**Polar metabolites over a time course of selective PERK activation in wild-type and ATF4-knockout human U2OS cells (HILIC, positive ion mode)**

U2OS cells expressing a PERK kinase that is dimerized and activated by AP20187 were treated for 30 minutes to 24 hours, or with vehicle, so that the integrated stress response is switched on without other branches of ER stress signalling. PERK phosphorylates eIF2α, which dampens general translation while raising translation of the transcription factor ATF4, a driver of amino acid synthesis and transport genes. Cells with intact ATF4 were compared with ATF4-knockout cells.

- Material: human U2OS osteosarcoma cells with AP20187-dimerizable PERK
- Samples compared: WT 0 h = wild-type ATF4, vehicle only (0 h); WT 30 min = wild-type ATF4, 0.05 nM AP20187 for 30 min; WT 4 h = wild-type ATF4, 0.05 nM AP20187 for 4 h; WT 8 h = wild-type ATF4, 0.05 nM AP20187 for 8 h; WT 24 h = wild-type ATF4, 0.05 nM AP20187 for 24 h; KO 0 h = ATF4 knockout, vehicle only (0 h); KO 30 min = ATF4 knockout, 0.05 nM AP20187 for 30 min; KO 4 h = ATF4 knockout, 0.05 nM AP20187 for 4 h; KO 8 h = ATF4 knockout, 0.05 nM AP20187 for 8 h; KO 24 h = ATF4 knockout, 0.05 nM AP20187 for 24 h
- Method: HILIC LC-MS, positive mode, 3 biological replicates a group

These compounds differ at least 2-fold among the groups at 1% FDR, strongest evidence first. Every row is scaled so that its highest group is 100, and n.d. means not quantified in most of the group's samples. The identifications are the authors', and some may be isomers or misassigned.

| Metabolite | WT 0 h | WT 30 min | WT 4 h | WT 8 h | WT 24 h | KO 0 h | KO 30 min | KO 4 h | KO 8 h | KO 24 h |
| --- | --- | --- | --- | --- | --- | --- | --- | --- | --- | --- |
| Cystathionine | 84 | 83 | 89 | 100 | 73 | 9 | 7 | 7 | 8 | 5 |
| Phosphoethanolamine | 7 | 11 | 13 | 20 | 48 | 16 | 18 | 21 | 44 | 100 |
| Saccharopine | 89 | 79 | 75 | 83 | 100 | 24 | 18 | 22 | 25 | 14 |
| Aminoadipic acid | 100 | 93 | 91 | 99 | 91 | 36 | 29 | 28 | 33 | 23 |
| Asparagine | 62 | 66 | 88 | 94 | 100 | 45 | 40 | 49 | 55 | 44 |
| Phosphoserine | 42 | 49 | 73 | 70 | 100 | 23 | 20 | 34 | 41 | 48 |
| gamma-Glutamylalanine | 81 | 64 | 91 | 100 | 68 | 72 | 50 | 58 | 59 | 36 |
| CDP-ethanolamine | 32 | 43 | 48 | 61 | 74 | 60 | 58 | 58 | 100 | 93 |
| Aspartic acid | 45 | 50 | 63 | 57 | 44 | 86 | 75 | 83 | 100 | 72 |
| N-Acetylglutamine | 100 | 92 | 88 | 83 | 91 | 64 | 45 | 39 | 51 | 46 |
| Alanylglutamine | 78 | 56 | 100 | 89 | 76 | 65 | 43 | 43 | 59 | 32 |
| N-Acetylmethionine | 88 | 84 | 78 | 89 | 57 | 100 | 66 | 48 | 56 | 33 |
| gamma-Glutamylcysteine | 49 | 56 | 79 | 100 | 91 | 45 | 43 | 45 | 47 | 35 |
| Glucose 6-phosphate | 32 | 43 | 58 | 53 | 100 | 40 | 36 | 43 | 59 | 75 |
| Glycerol 3-phosphate | 49 | 58 | 78 | 84 | 100 | 52 | 45 | 55 | 69 | 60 |
| Taurine | 87 | 89 | 79 | 70 | 41 | 100 | 84 | 80 | 87 | 58 |
| TMAO | 35 | 37 | 45 | 43 | 42 | 98 | 80 | 85 | 100 | 81 |
| Ribulose 5-phosphate | 56 | 50 | 79 | 62 | 100 | 44 | 42 | 61 | 63 | 59 |
| Cysteinesulfinic acid | 50 | 60 | 69 | 84 | 45 | 84 | 75 | 81 | 100 | 59 |
| Phosphoenolpyruvic acid | 64 | 54 | 45 | 46 | 33 | 100 | 68 | 54 | 76 | 48 |
| Choline | 38 | 52 | 60 | 75 | 78 | 53 | 52 | 61 | 100 | 93 |
| 12-Hydroxydodecanoic acid | 41 | 44 | 45 | 42 | 97 | 47 | 47 | 48 | 47 | 100 |
| Inosine | 42 | 80 | 82 | 79 | 72 | 50 | 57 | 73 | 100 | 69 |
| 4-Hydroxyproline | 48 | 74 | 99 | 100 | 83 | 50 | 63 | 67 | 74 | 39 |
| Sphingosine | 72 | 63 | 53 | 57 | 33 | 100 | 70 | 67 | 71 | 41 |
| LPE 18:1 | 71 | 49 | 48 | 55 | 61 | 100 | 62 | 65 | 61 | 62 |

Asparagine, the product of the ATF4 target asparagine synthetase, rises over time in wild-type cells but stays nearly flat in the knockout. Phosphoserine, an intermediate of the ATF4-regulated serine synthesis pathway, rises in both genotypes but stays lower in the knockout. Cystathionine, saccharopine and aminoadipic acid are several-fold lower in the knockout at every time point, including the vehicle baseline. Because of this, part of the gap between genotypes may reflect differences between the knockout and parental lines rather than ATF4 activity during stress. Phosphoethanolamine and CDP-ethanolamine climb by 24 hours in both genotypes.